## Negative-mode metabolite levels in human packed red blood cell units across 42 days of cold storage

Leukodepleted packed red blood cells were collected by apheresis from healthy adult donors and kept at 1–6 °C in ACD-A anticoagulant with AS-3 additive solution, which supplies glucose, adenine, citrate and phosphate. Each unit was sampled weekly from day 1 to day 42, the usual licensed shelf life. The samples were analysed by reversed-phase LC-MS in negative ion mode. Because the unit includes its additive solution, metabolites released by the cells or consumed from the medium both show up.

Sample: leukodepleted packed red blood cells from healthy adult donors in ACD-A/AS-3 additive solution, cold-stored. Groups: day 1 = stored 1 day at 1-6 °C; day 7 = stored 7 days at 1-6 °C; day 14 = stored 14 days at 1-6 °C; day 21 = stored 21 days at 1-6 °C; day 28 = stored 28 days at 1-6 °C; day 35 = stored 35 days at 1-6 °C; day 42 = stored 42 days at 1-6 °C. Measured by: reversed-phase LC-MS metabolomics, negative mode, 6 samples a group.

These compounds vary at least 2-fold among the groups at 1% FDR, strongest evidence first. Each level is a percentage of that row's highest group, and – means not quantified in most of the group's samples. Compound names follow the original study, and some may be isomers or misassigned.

compound	day 1	day 7	day 14	day 21	day 28	day 35	day 42
cIMP	2	7	23	44	62	85	100
1,3-Bisphosphoglyceric acid	100	30	12	8	6	3	2
ATP	100	85	52	35	30	19	10
Lactic acid	23	40	59	75	81	88	100
Cytidine	16	38	54	67	87	84	100
Cysteine	9	52	69	80	85	98	100
N-Acetylneuraminic acid	32	56	72	83	91	99	100
6-Phosphogluconic acid	100	81	56	49	47	39	33
Phosphoenolpyruvic acid	100	57	39	32	27	28	23
NADP+	100	97	71	71	64	36	32
Fructose 1,6-bisphosphate	100	97	76	67	60	48	40
Glucose	100	88	75	64	58	52	45
Ribose	100	85	76	65	60	53	46
Indolepyruvic acid	10	31	59	85	94	100	96
Fumaric acid	31	47	53	69	80	88	100
IMP	32	70	79	99	100	98	96
2-Oxoadipic acid	100	96	86	69	45	25	34
Heptanoic acid	42	70	72	95	93	93	100
Arabitol	42	43	66	48	93	100	90
2-Hydroxyglutaric acid or Citramalic acid	40	50	66	75	80	85	100
Dihomo-gamma-linolenic acid	64	42	48	61	91	100	100
2-Phosphoglyceric acid or 3-Phosphoglyceric acid	100	80	66	59	53	44	46

Glucose, fructose 1,6-bisphosphate, phosphoglycerate and ATP fall through storage, bisphosphoglycerate and phosphoenolpyruvate drop most sharply in the first week, and lactate rises, the familiar pattern of ongoing glycolysis and energy decline in stored red cells. The bisphosphoglycerate signal cannot separate isomers, and in red cells it is dominated by 2,3-bisphosphoglycerate, which is known to be depleted early in storage. IMP climbs as adenine nucleotides are broken down, and the oxidative pentose phosphate intermediate 6-phosphogluconate and NADP+ decline.